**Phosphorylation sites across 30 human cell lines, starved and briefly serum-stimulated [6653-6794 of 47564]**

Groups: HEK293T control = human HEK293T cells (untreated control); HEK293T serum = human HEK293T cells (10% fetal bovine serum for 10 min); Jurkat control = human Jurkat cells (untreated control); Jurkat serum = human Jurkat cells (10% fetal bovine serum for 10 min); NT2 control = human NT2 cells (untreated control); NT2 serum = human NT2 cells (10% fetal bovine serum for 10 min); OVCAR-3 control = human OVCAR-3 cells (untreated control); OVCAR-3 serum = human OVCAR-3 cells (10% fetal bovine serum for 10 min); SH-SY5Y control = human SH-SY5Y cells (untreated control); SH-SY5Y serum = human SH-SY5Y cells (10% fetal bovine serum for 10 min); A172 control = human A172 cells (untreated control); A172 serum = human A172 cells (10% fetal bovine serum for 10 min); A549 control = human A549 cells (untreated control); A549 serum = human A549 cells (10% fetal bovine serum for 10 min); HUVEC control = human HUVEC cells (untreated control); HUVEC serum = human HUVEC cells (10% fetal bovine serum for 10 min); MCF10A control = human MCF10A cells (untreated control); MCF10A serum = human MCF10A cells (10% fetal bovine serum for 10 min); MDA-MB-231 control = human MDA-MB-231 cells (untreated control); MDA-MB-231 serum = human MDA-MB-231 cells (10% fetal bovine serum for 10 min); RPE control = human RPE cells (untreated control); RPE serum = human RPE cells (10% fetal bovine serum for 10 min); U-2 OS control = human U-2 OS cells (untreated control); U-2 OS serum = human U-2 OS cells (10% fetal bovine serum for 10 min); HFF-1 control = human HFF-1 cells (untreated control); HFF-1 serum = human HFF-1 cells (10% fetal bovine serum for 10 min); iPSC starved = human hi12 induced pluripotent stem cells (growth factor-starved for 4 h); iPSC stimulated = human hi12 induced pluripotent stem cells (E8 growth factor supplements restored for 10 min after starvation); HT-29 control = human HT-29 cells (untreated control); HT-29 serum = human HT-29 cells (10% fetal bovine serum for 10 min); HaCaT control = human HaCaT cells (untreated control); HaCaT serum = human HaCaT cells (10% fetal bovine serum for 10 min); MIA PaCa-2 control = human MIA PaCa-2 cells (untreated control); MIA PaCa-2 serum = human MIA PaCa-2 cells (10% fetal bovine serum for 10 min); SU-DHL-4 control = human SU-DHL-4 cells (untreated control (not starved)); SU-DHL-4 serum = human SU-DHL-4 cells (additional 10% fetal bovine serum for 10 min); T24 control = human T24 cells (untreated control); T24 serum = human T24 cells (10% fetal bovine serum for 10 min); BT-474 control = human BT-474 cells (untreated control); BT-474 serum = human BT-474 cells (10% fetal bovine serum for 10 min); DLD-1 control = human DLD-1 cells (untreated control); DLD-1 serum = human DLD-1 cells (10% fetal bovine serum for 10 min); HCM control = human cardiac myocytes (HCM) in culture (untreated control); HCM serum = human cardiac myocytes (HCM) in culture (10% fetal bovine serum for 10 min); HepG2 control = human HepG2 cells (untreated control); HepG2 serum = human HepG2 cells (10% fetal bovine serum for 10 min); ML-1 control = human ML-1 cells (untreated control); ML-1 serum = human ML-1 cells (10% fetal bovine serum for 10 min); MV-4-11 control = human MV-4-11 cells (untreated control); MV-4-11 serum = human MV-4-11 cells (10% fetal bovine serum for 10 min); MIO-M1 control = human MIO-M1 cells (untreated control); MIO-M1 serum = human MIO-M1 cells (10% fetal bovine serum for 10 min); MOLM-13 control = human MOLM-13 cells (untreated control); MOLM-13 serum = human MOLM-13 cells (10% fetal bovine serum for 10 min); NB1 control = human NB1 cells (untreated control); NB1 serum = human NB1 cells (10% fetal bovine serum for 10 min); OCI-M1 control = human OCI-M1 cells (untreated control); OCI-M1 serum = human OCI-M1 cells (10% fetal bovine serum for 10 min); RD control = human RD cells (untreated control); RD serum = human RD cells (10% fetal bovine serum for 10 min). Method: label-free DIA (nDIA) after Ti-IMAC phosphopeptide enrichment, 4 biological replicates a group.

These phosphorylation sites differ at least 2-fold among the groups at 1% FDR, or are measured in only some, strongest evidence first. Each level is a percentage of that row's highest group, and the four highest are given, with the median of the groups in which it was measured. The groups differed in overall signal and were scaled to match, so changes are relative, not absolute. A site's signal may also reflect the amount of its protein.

| Symbol | Site | Protein id | Protein | Levels |
| --- | --- | --- | --- | --- |
| WIPF1 | S142 | O43516 | WAS/WASL-interacting protein family member 1 | MOLM-13 control (100), MOLM-13 serum (99), OCI-M1 control (79), OCI-M1 serum (70), median of 40 (6) |
| KIAA1328 | S521 | Q86T90 | Protein hinderin | MV-4-11 serum (100), MV-4-11 control (85), SU-DHL-4 control (76), SU-DHL-4 serum (74), median of 50 (21) |
| GOT2 | T333 | P00505 | Aspartate aminotransferase, mitochondrial | HepG2 control (100), MIA PaCa-2 serum (89), HepG2 serum (88), MIA PaCa-2 control (73), median of 40 (15) |
| KIF1B | S1487 | O60333 | Kinesin-like protein KIF1B | HUVEC serum (100), RPE serum (95), OVCAR-3 serum (94), MDA-MB-231 serum (76), median of 58 (20) |
| WDR4 | S411 | P57081 | tRNA (guanine-N(7)-)-methyltransferase non-catalytic subunit WDR4 | MV-4-11 control (100), MV-4-11 serum (95), OCI-M1 control (85), OCI-M1 serum (81), median of 46 (15) |
| MARK1 | S423 | Q9P0L2 | Serine/threonine-protein kinase MARK1 | HaCaT serum (100), MCF10A serum (92), MCF10A control (85), NB1 serum (72), median of 36 (13) |
| ETV5 | S248 | P41161 | ETS translocation variant 5 | NT2 serum (100), NT2 control (89), HCM serum (78), U-2 OS serum (58), median of 48 (10) |
| SH3PXD2B | S291 | A1X283 | SH3 and PX domain-containing protein 2B | SH-SY5Y control (100), SH-SY5Y serum (88), NT2 control (49), A172 serum (42), median of 52 (12) |
| PTGFRN | S875 | Q9P2B2 | Prostaglandin F2 receptor negative regulator | MCF10A control (100), MCF10A serum (94), HCM serum (35), HaCaT serum (34), median of 50 (5) |
| EPB41L1 | S510 | Q9H4G0 | Band 4.1-like protein 1 | HaCaT control (100), HaCaT serum (83), A549 control (54), HCM serum (40), median of 48 (8) |
| CPEB2 | S89 | Q7Z5Q1 | Cytoplasmic polyadenylation element-binding protein 2 | A549 control (100), HCM control (88), A549 serum (73), HFF-1 control (69), median of 54 (13) |
| UBR4 | S3860 | Q5T4S7 | E3 ubiquitin-protein ligase UBR4 | MIO-M1 serum (100), ML-1 serum (50), MCF10A serum (37), HCM serum (24), median of 24 (1) |
| ACACA | T1196 | Q13085 | Acetyl-CoA carboxylase 1 | iPSC starved (100), NB1 control (92), Jurkat control (82), iPSC stimulated (73), median of 34 (39) |
| DOCK1 | S1743 | Q14185 | Dedicator of cytokinesis protein 1 | HFF-1 serum (100), HUVEC control (60), HUVEC serum (59), ML-1 serum (51), median of 50 (14) |
| ADAM22 | S834 | Q9P0K1 | Disintegrin and metalloproteinase domain-containing protein 22 | NB1 serum (100), NB1 control (89), SH-SY5Y serum (69), SH-SY5Y control (64), median of 54 (5) |
| PCNX3 | S392 | Q9H6A9 | Pecanex-like protein 3 | OVCAR-3 control (100), ML-1 control (84), ML-1 serum (54), OVCAR-3 serum (49), median of 48 (5) |
| SPAG7 | S202 | O75391 | Sperm-associated antigen 7 | HCM serum (100), OCI-M1 serum (92), MV-4-11 serum (87), MV-4-11 control (85), median of 56 (5) |
| MAP3K3 | S340 | Q99759 | Mitogen-activated protein kinase kinase kinase 3 | NT2 control (100), SH-SY5Y control (98), MIA PaCa-2 control (94), HEK293T control (79), median of 60 (11) |
| HSP90AB1 | S322 | P08238 | Heat shock protein HSP 90-beta | DLD-1 control (100), DLD-1 serum (66), BT-474 control (56), HepG2 control (51), median of 60 (18) |
| MKI67 | S2105 | P46013 | Proliferation marker protein Ki-67 | OCI-M1 control (100), OCI-M1 serum (97), HaCaT control (80), HaCaT serum (80), median of 58 (27) |
| NFATC4 | S221 | Q14934 | Nuclear factor of activated T-cells, cytoplasmic 4 | SU-DHL-4 serum (100), OVCAR-3 control (62), OVCAR-3 serum (61), SU-DHL-4 control (41), median of 26 (16) |
| RBM14 | T206 | Q96PK6 | RNA-binding protein 14 | HepG2 control (100), HepG2 serum (98), HEK293T control (93), SU-DHL-4 control (89), median of 60 (39) |
| TDRD7 | S319 | Q8NHU6 | Tudor domain-containing protein 7 | MV-4-11 serum (100), MV-4-11 control (80), MOLM-13 serum (69), MOLM-13 control (62), median of 58 (4) |
| EPB41 | Y660 | P11171 | Protein 4.1 | BT-474 control (100), HT-29 control (70), BT-474 serum (58), HT-29 serum (37), median of 40 (6) |
| SIK1B | S575 | A0A0B4J2F2 |  | RPE control (100), RPE serum (91), MCF10A control (73), ML-1 serum (61), median of 34 (3) |
| DNPH1 | S169 | O43598 | 5-hydroxymethyl-dUMP N-hydrolase | MIA PaCa-2 serum (100), Jurkat serum (98), MOLM-13 serum (91), MIA PaCa-2 control (88), median of 58 (14) |
| MTMR2 | S631 | Q13614 | Phosphatidylinositol-3,5-bisphosphate 3-phosphatase MTMR2 | RPE control (100), HT-29 serum (75), RPE serum (74), HT-29 control (70), median of 60 (26) |
| EPHA2 | Y588 | P29317 | Ephrin type-A receptor 2 | MCF10A serum (100), MCF10A control (93), OVCAR-3 serum (56), HepG2 control (55), median of 42 (10) |
| CHD7 | S2533 | Q9P2D1 | Chromodomain-helicase-DNA-binding protein 7 | SU-DHL-4 serum (100), RD serum (83), OCI-M1 serum (74), MOLM-13 serum (62), median of 38 (12) |
| ASPM | S14 | Q8IZT6 | Abnormal spindle-like microcephaly-associated protein | OCI-M1 control (100), OCI-M1 serum (86), Jurkat serum (73), Jurkat control (73), median of 46 (31) |
| RABEP2 | S193 | Q9H5N1 | Rab GTPase-binding effector protein 2 | HFF-1 control (100), HT-29 control (96), SU-DHL-4 serum (83), MV-4-11 serum (80), median of 60 (31) |
| TUBB4B | Y106 | P68371 | Tubulin beta-4B chain | SU-DHL-4 serum (100), SU-DHL-4 control (74), MOLM-13 control (12), MOLM-13 serum (3), median of 10 (<1) |
| RCSD1 | S298 | Q6JBY9 | CapZ-interacting protein | SU-DHL-4 control (100), SU-DHL-4 serum (95), Jurkat control (72), Jurkat serum (15), median of 14 (2) |
| GOLGA4 | T31 | Q13439 | Golgin subfamily A member 4 | HFF-1 control (100), T24 serum (55), MIO-M1 control (46), T24 control (41), median of 22 (25) |
| ARHGAP23 | S316 | Q9P227 | Rho GTPase-activating protein 23 | HaCaT serum (100), HaCaT control (88), HT-29 control (85), HT-29 serum (76), median of 38 (19) |
| C2CD2L | S411 | O14523 | Phospholipid transfer protein C2CD2L | Jurkat serum (100), BT-474 control (91), MDA-MB-231 control (86), Jurkat control (86), median of 52 (16) |
| ARAF | S458 | P10398 | Serine/threonine-protein kinase A-Raf | MV-4-11 serum (100), HepG2 serum (76), MV-4-11 control (67), HepG2 control (62), median of 38 (13) |
| BAHD1 | S101 | Q8TBE0 | Bromo adjacent homology domain-containing 1 protein | OCI-M1 control (100), OCI-M1 serum (76), MOLM-13 control (61), MOLM-13 serum (55), median of 54 (5) |
| SMARCA4 | T308 | P51532 | SWI/SNF-related matrix-associated actin-dependent regulator of chromatin subfamily A member 4 | SH-SY5Y control (100), SU-DHL-4 serum (51), SU-DHL-4 control (46), iPSC starved (42), median of 46 (3) |
| BRPF3 | S900 | Q9ULD4 | Bromodomain and PHD finger-containing protein 3 | U-2 OS serum (100), ML-1 serum (58), HT-29 serum (53), HCM serum (48), median of 52 (9) |
| ZBTB18 | S214 | Q99592 | Zinc finger and BTB domain-containing protein 18 | NB1 control (100), RD control (88), NB1 serum (79), RD serum (59), median of 40 (6) |
| DCUN1D5 | S41 | Q9BTE7 | DCN1-like protein 5 | MV-4-11 control (100), MV-4-11 serum (73), MCF10A serum (43), OCI-M1 control (40), median of 56 (6) |
| DGKZ | T71 | Q13574 | Diacylglycerol kinase zeta | MV-4-11 serum (100), MV-4-11 control (84), MOLM-13 control (45), MOLM-13 serum (37), median of 30 (2) |
| CASZ1 | S1758 | Q86V15 | Zinc finger protein castor homolog 1 | HaCaT control (100), MCF10A control (90), BT-474 control (81), HaCaT serum (78), median of 44 (12) |
| WNK3 | S682 | Q9BYP7 | Serine/threonine-protein kinase WNK3 | iPSC stimulated (100), NT2 serum (76), iPSC starved (43), SH-SY5Y serum (38), median of 22 (7) |
| TCF12 | S198 | Q99081 | Transcription factor 12 | SH-SY5Y serum (100), SH-SY5Y control (87), NB1 serum (81), NB1 control (71), median of 54 (7) |
| PALM3 | S124 | A6NDB9 | Paralemmin-3 | iPSC starved (100), iPSC stimulated (87), NT2 control (58), U-2 OS control (53), median of 36 (16) |
| TNS2 | S1000 | Q63HR2 | Tensin-2 | HFF-1 serum (100), HCM serum (69), HCM control (36), HUVEC serum (28), median of 32 (11) |
| GULP1 | S211 | Q9UBP9 | PTB domain-containing engulfment adapter protein 1 | HFF-1 serum (100), iPSC starved (95), T24 serum (78), RPE serum (64), median of 46 (6) |
| GLCCI1 | S30 | Q86VQ1 | Glucocorticoid-induced transcript 1 protein | NB1 control (100), NB1 serum (96), RD control (40), HCM control (38), median of 56 (5) |
| RAB5B | S123 | P61020 | Ras-related protein Rab-5B | SU-DHL-4 control (100), SU-DHL-4 serum (83), HT-29 control (75), MCF10A control (71), median of 50 (35) |
| CLIP2 | S352 | Q9UDT6 | CAP-Gly domain-containing linker protein 2 | MIO-M1 serum (100), MCF10A control (51), ML-1 serum (48), ML-1 control (47), median of 58 (5) |
| KIAA1217 | S313 | Q5T5P2 | Sickle tail protein homolog | OVCAR-3 serum (100), OVCAR-3 control (62), MCF10A serum (59), BT-474 serum (55), median of 42 (11) |
| BCAR3 | T50 | O75815 | Breast cancer anti-estrogen resistance protein 3 | MIO-M1 control (100), T24 control (88), MIA PaCa-2 control (78), MIA PaCa-2 serum (78), median of 50 (11) |
| TIAM1 | S1407 | Q13009 | Rho guanine nucleotide exchange factor TIAM1 | NB1 serum (100), NT2 control (83), HCM serum (72), MDA-MB-231 control (70), median of 42 (21) |
| BIRC6 | S462 | Q9NR09 | Dual E2 ubiquitin-conjugating enzyme/E3 ubiquitin-protein ligase BIRC6 | DLD-1 control (100), DLD-1 serum (91), SH-SY5Y serum (79), RD serum (78), median of 58 (55) |
| DCHS1 | S3259 | Q96JQ0 | Protocadherin-16 | HUVEC control (100), HUVEC serum (78), SH-SY5Y control (41), SH-SY5Y serum (40), median of 22 (8) |
| KIF22 | S412 | Q14807 | Kinesin-like protein KIF22 | OCI-M1 serum (100), OCI-M1 control (83), MOLM-13 serum (81), MOLM-13 control (72), median of 52 (16) |
| PPP3CB | S478 | P16298 | Serine/threonine-protein phosphatase 2B catalytic subunit beta isoform | HCM control (100), HCM serum (43), MIO-M1 serum (25), HaCaT serum (24), median of 50 (3) |
| TOMM70 | S434 | O94826 | Mitochondrial import receptor subunit TOM70 | OVCAR-3 control (100), NB1 control (83), HaCaT control (80), OVCAR-3 serum (79), median of 54 (28) |
| ITPR2 | S2633 | Q14571 | Inositol 1,4,5-trisphosphate-gated calcium channel ITPR2 | HUVEC serum (100), HUVEC control (96), HepG2 serum (85), HepG2 control (71), median of 30 (11) |
| NSD2 | T422 | O96028 | Histone-lysine N-methyltransferase NSD2 | NB1 control (100), NB1 serum (97), DLD-1 control (80), MIO-M1 control (74), median of 54 (32) |
| PKP4 | S281 | Q99569 | Plakophilin-4 | HT-29 control (100), HT-29 serum (97), HepG2 serum (93), HepG2 control (85), median of 58 (29) |
| CDCA3 | S222 | Q99618 | Cell division cycle-associated protein 3 | MDA-MB-231 control (100), MDA-MB-231 serum (92), NB1 control (54), RD control (49), median of 42 (21) |
| SAPCD2 | S284 | Q86UD0 | Suppressor APC domain-containing protein 2 | OVCAR-3 control (100), RD control (76), OVCAR-3 serum (73), RD serum (72), median of 48 (17) |
| CCNY | S21 | Q8ND76 | Cyclin-Y | RPE serum (100), RPE control (64), HFF-1 control (61), HFF-1 serum (59), median of 56 (10) |
| NASP | S189 | P49321 | Nuclear autoantigenic sperm protein | NT2 control (100), T24 serum (56), T24 control (49), SH-SY5Y control (43), median of 24 (2) |
| SLC12A7 | T980 | Q9Y666 | Solute carrier family 12 member 7 | U-2 OS control (100), U-2 OS serum (89), ML-1 serum (64), A549 control (60), median of 58 (24) |
| GULP1 | S223 | Q9UBP9 | PTB domain-containing engulfment adapter protein 1 | iPSC stimulated (100), iPSC starved (77), RPE serum (42), HFF-1 serum (33), median of 46 (6) |
| RRP1B | T728 | Q14684 | Ribosomal RNA processing protein 1 homolog B | NT2 control (100), HEK293T control (69), A549 control (61), NT2 serum (58), median of 58 (13) |
| RAPGEF2 | S1022 | Q9Y4G8 | Rap guanine nucleotide exchange factor 2 | T24 control (100), T24 serum (74), SH-SY5Y control (59), HT-29 serum (54), median of 54 (8) |
| FGD6 | S503 | Q6ZV73 | FYVE, RhoGEF and PH domain-containing protein 6 | SU-DHL-4 serum (100), SU-DHL-4 control (77), iPSC stimulated (36), iPSC starved (35), median of 22 (2) |
| PRKAR1B | S77 | P31321 | cAMP-dependent protein kinase type I-beta regulatory subunit | RD serum (100), RD control (89), MIA PaCa-2 serum (65), NT2 serum (65), median of 56 (20) |
| ABCC1 | S919 | P33527 | Multidrug resistance-associated protein 1 | NB1 control (100), HepG2 serum (99), HepG2 control (98), SU-DHL-4 control (87), median of 42 (22) |
| AP1M1 | T154 | Q9BXS5 | AP-1 complex subunit mu-1 | A172 control (100), A172 serum (94), HFF-1 control (82), HCM control (81), median of 60 (25) |
| ARHGEF25 | S556 | Q86VW2 | Rho guanine nucleotide exchange factor 25 | SH-SY5Y control (100), HFF-1 control (76), SH-SY5Y serum (55), NT2 control (54), median of 30 (12) |
| FAM171A1 | T514 | Q5VUB5 | Protein FAM171A1 | HepG2 control (100), HUVEC control (83), HFF-1 control (80), RPE control (69), median of 34 (11) |
| CUL7 | S339 | Q14999 | Cullin-7 | A172 control (100), A172 serum (97), MIO-M1 control (84), HCM serum (80), median of 60 (36) |
| MAST2 | S1240 | Q6P0Q8 | Microtubule-associated serine/threonine-protein kinase 2 | NT2 control (100), DLD-1 control (91), HCM serum (90), HCM control (89), median of 40 (31) |
| NKRF | S618 | O15226 | NF-kappa-B-repressing factor | Jurkat serum (100), Jurkat control (95), OCI-M1 control (70), OCI-M1 serum (63), median of 46 (5) |
| CDC25B | S375 | P30305 | M-phase inducer phosphatase 2 | MCF10A serum (100), OCI-M1 serum (93), U-2 OS serum (86), OCI-M1 control (86), median of 58 (29) |
| BAZ1B | S349 | Q9UIG0 | Tyrosine-protein kinase BAZ1B | SU-DHL-4 control (100), SU-DHL-4 serum (88), SH-SY5Y control (83), SH-SY5Y serum (81), median of 54 (32) |
| SLF2 | S653 | Q8IX21 | SMC5-SMC6 complex localization factor protein 2 | HCM serum (100), RD control (52), RD serum (38), HCM control (35), median of 42 (11) |
| AHNAK | S4516 | Q09666 | Neuroblast differentiation-associated protein AHNAK | HaCaT control (100), A172 serum (83), OVCAR-3 control (66), A172 control (66), median of 48 (16) |
| CCDC117 | S53 | Q8IWD4 | Coiled-coil domain-containing protein 117 | HEK293T control (100), iPSC starved (96), HEK293T serum (81), iPSC stimulated (81), median of 50 (31) |
| RNF216 | S419 | Q9NWF9 | E3 ubiquitin-protein ligase RNF216 | A172 control (100), U-2 OS control (98), A172 serum (98), U-2 OS serum (83), median of 60 (9) |
| BAZ2A | S496 | Q9UIF9 | Bromodomain adjacent to zinc finger domain protein 2A | SU-DHL-4 serum (100), NT2 control (91), HT-29 control (87), HT-29 serum (87), median of 56 (36) |
| MYL9 | T19 | P24844 | Myosin regulatory light polypeptide 9 | RPE serum (100), HUVEC serum (73), HUVEC control (55), iPSC stimulated (40), median of 60 (8) |
| UBE4B | S101 | O95155 | Ubiquitin conjugation factor E4 B | HFF-1 serum (100), HT-29 serum (95), RPE serum (72), HaCaT serum (70), median of 58 (29) |
| EEIG1 | S216 | Q5T9C2 | Early estrogen-induced gene 1 protein | BT-474 control (100), BT-474 serum (94), A172 serum (67), HaCaT control (53), median of 26 (19) |
| PDLIM2 | S161 | Q96JY6 | PDZ and LIM domain protein 2 | U-2 OS serum (100), U-2 OS control (96), OVCAR-3 control (90), OVCAR-3 serum (76), median of 44 (13) |
| ZNF292 | T1017 | O60281 | Zinc finger protein 292 | SH-SY5Y control (100), OCI-M1 control (73), OCI-M1 serum (61), Jurkat control (61), median of 34 (38) |
| CBY1 | S20 | Q9Y3M2 | Protein chibby homolog 1 | HFF-1 control (100), HFF-1 serum (88), HEK293T control (45), RPE control (38), median of 52 (14) |
| NHSL1 | S328 | Q5SYE7 | NHS-like protein 1 | MCF10A control (100), HepG2 control (78), MCF10A serum (77), HaCaT serum (76), median of 48 (25) |
| PTPDC1 | S438 | A2A3K4 | Protein tyrosine phosphatase domain-containing protein 1 | NB1 serum (100), NB1 control (85), MDA-MB-231 serum (80), MDA-MB-231 control (76), median of 58 (14) |
| TUT7 | S132 | Q5VYS8 | Terminal uridylyltransferase 7 | OVCAR-3 serum (100), HaCaT serum (94), OVCAR-3 control (74), MIA PaCa-2 serum (72), median of 56 (9) |
| CHAMP1 | S376 | Q96JM3 | Chromosome alignment-maintaining phosphoprotein 1 | iPSC stimulated (100), iPSC starved (77), NB1 serum (74), SU-DHL-4 control (66), median of 60 (18) |
| ASPM | S605 | Q8IZT6 | Abnormal spindle-like microcephaly-associated protein | BT-474 serum (100), BT-474 control (96), NB1 control (83), NB1 serum (76), median of 50 (33) |
| CDK13 | T1058 | Q14004 | Cyclin-dependent kinase 13 | HT-29 serum (100), HT-29 control (89), SU-DHL-4 control (88), NT2 control (76), median of 60 (40) |
| G3BP2 | S7 | Q9UN86 | Ras GTPase-activating protein-binding protein 2 | iPSC starved (100), OCI-M1 serum (86), OCI-M1 control (74), MDA-MB-231 control (73), median of 54 (22) |
| SEPTIN6 | S416 | Q14141 | Septin-6 | HFF-1 control (100), SH-SY5Y control (87), NB1 control (84), NB1 serum (80), median of 58 (15) |
| INO80E | S154 | Q8NBZ0 | INO80 complex subunit E | iPSC stimulated (100), iPSC starved (96), BT-474 control (72), HEK293T control (56), median of 54 (12) |
| ATP13A3 | Y94 | Q9H7F0 | Polyamine-transporting ATPase 13A3 | HCM serum (100), MV-4-11 serum (82), MV-4-11 control (67), MOLM-13 serum (65), median of 56 (6) |
| TMEM139 | S146 | Q8IV31 | Transmembrane protein 139 | HT-29 serum (100), HT-29 control (63), DLD-1 serum (51), HaCaT serum (44), median of 18 (10) |
| BAHD1 | S44 | Q8TBE0 | Bromo adjacent homology domain-containing 1 protein | iPSC stimulated (100), Jurkat serum (78), iPSC starved (55), MOLM-13 serum (54), median of 40 (8) |
| PARG | S286 | Q86W56 | Poly(ADP-ribose) glycohydrolase | HEK293T control (100), HEK293T serum (74), NT2 control (55), HT-29 control (48), median of 50 (11) |
| OIP5 | T14 | O43482 | Protein Mis18-beta | Jurkat serum (100), Jurkat control (85), OCI-M1 control (75), MOLM-13 control (66), median of 54 (22) |
| PDLIM2 | S129 | Q96JY6 | PDZ and LIM domain protein 2 | MCF10A control (100), MCF10A serum (67), HCM control (63), HaCaT control (61), median of 52 (14) |
| CBLB | Y763 | Q13191 | E3 ubiquitin-protein ligase CBL-B | OVCAR-3 control (100), OVCAR-3 serum (87), MCF10A serum (68), HCM serum (42), median of 52 (2) |
| PPP1R9B | S100 | Q96SB3 | Neurabin-2 | BT-474 control (100), HCM control (78), HCM serum (77), RPE serum (73), median of 60 (13) |
| REV1 | S1088 | Q9UBZ9 | DNA repair protein REV1 | HepG2 control (100), HaCaT serum (92), SU-DHL-4 serum (79), OVCAR-3 control (68), median of 60 (22) |
| GLCCI1 | S406 | Q86VQ1 | Glucocorticoid-induced transcript 1 protein | NB1 serum (100), NB1 control (96), SH-SY5Y control (79), SU-DHL-4 control (70), median of 56 (19) |
| SNX16 | S29 | P57768 | Sorting nexin-16 | MDA-MB-231 serum (100), HCM serum (68), MIO-M1 serum (64), HCM control (58), median of 46 (25) |
| MAST4 | S2552 | O15021 | Microtubule-associated serine/threonine-protein kinase 4 | MCF10A serum (100), MCF10A control (52), HFF-1 serum (33), RPE serum (28), median of 34 (3) |
| EPB41L1 | S704 | Q9H4G0 | Band 4.1-like protein 1 | A549 control (100), HT-29 control (98), MCF10A control (81), HCM control (73), median of 36 (15) |
| AMOTL1 | S828 | Q8IY63 | Angiomotin-like protein 1 | BT-474 control (100), BT-474 serum (93), HaCaT control (79), HFF-1 control (57), median of 38 (10) |
| CIZ1 | T876 | Q9ULV3 | Cip1-interacting zinc finger protein | HEK293T control (100), BT-474 control (86), HEK293T serum (84), BT-474 serum (75), median of 52 (20) |
| ULK2 | S600 | Q8IYT8 | Serine/threonine-protein kinase ULK2 | A172 serum (100), A172 control (100), MIO-M1 control (98), MIA PaCa-2 serum (85), median of 30 (21) |
| WDR20 | T463 | Q8TBZ3 | WD repeat-containing protein 20 | HFF-1 serum (100), HFF-1 control (63), MIA PaCa-2 serum (52), NB1 serum (49), median of 52 (20) |
| SIPA1L3 | S1440 | O60292 | Signal-induced proliferation-associated 1-like protein 3 | A172 serum (100), A172 control (64), HT-29 serum (54), OVCAR-3 serum (36), median of 54 (8) |
| ZNF219 | S114 | Q9P2Y4 | Zinc finger protein 219 | HepG2 control (100), HepG2 serum (76), NT2 serum (68), NT2 control (66), median of 44 (10) |
| HMGN5 | T31 | P82970 | High mobility group nucleosome-binding domain-containing protein 5 | OCI-M1 control (100), OCI-M1 serum (90), HEK293T control (70), HEK293T serum (63), median of 44 (9) |
| HELZ | S1763 | P42694 | Probable helicase with zinc finger domain | MCF10A control (100), MV-4-11 control (73), MCF10A serum (70), MV-4-11 serum (69), median of 60 (28) |
| MBD5 | S246 | Q9P267 | Methyl-CpG-binding domain protein 5 | HCM serum (100), HFF-1 serum (45), HCM control (42), MCF10A serum (27), median of 40 (7) |
| OGFRL1 | S381 | Q5TC84 | Opioid growth factor receptor-like protein 1 | OVCAR-3 serum (100), OVCAR-3 control (93), MDA-MB-231 serum (93), MDA-MB-231 control (89), median of 48 (15) |
| ZCCHC24 | S65 | Q8N2G6 | Zinc finger CCHC domain-containing protein 24 | HCM serum (100), HFF-1 serum (98), HCM control (68), HFF-1 control (48), median of 48 (5) |
| MVP | S445 | Q14764 | Major vault protein | HFF-1 control (100), HFF-1 serum (93), HUVEC serum (73), HUVEC control (72), median of 46 (7) |
| TMPO | S370 | P42166 | Lamina-associated polypeptide 2, isoform alpha | RD serum (100), RD control (85), MIA PaCa-2 control (77), MIA PaCa-2 serum (74), median of 40 (9) |
| GNL1 | S68 | P36915 | Guanine nucleotide-binding protein-like 1 | HFF-1 serum (100), HCM control (81), HCM serum (78), HT-29 control (55), median of 60 (5) |
| XRCC6 | S477 | P12956 | X-ray repair cross-complementing protein 6 | MOLM-13 serum (100), MOLM-13 control (86), SU-DHL-4 control (63), OCI-M1 serum (60), median of 44 (11) |
| MISP | S471 | Q8IVT2 | Mitotic interactor and substrate of PLK1 | A549 serum (100), DLD-1 serum (58), OVCAR-3 serum (37), HaCaT serum (33), median of 20 (5) |
| NFIA | S300 | Q12857 | Nuclear factor 1 A-type | MCF10A control (100), MCF10A serum (66), A549 control (55), HT-29 control (50), median of 54 (14) |
| CRYBG3 | S177 | Q68DQ2 | Very large A-kinase anchor protein | HFF-1 serum (100), HCM control (51), HFF-1 control (49), HCM serum (40), median of 46 (4) |
| ARHGAP39 | S445 | Q9C0H5 | Rho GTPase-activating protein 39 | OVCAR-3 control (100), OVCAR-3 serum (90), RD serum (52), A172 control (48), median of 40 (21) |
| PTK2B | S778 | Q14289 | Protein-tyrosine kinase 2-beta | MCF10A control (100), SU-DHL-4 control (94), SU-DHL-4 serum (91), MCF10A serum (68), median of 54 (10) |
| REC8 | S286 | O95072 | Meiotic recombination protein REC8 homolog | SH-SY5Y serum (100), SH-SY5Y control (90), OCI-M1 control (58), OCI-M1 serum (54), median of 14 (9) |
| BRPF3 | S713 | Q9ULD4 | Bromodomain and PHD finger-containing protein 3 | iPSC stimulated (100), U-2 OS serum (81), OCI-M1 control (78), iPSC starved (75), median of 58 (17) |
| PMS2 | T439 | P54278 | Mismatch repair endonuclease PMS2 | HT-29 serum (100), MOLM-13 serum (79), RD serum (72), MOLM-13 control (62), median of 54 (21) |
| SRRM2 | S1694 | Q9UQ35 | Serine/arginine repetitive matrix protein 2 | SU-DHL-4 control (100), NT2 control (76), SH-SY5Y control (72), NT2 serum (69), median of 40 (8) |
| SLC12A7 | T30 | Q9Y666 | Solute carrier family 12 member 7 | U-2 OS serum (100), U-2 OS control (82), A549 serum (48), A549 control (46), median of 58 (15) |
| MTM1 | S18 | Q13496 | Myotubularin | HUVEC serum (100), MIO-M1 serum (80), OVCAR-3 control (77), HUVEC control (75), median of 58 (16) |
| FLYWCH1 | S261 | Q4VC44 | FLYWCH-type zinc finger-containing protein 1 | T24 control (100), T24 serum (63), MIO-M1 serum (33), MDA-MB-231 serum (27), median of 36 (5) |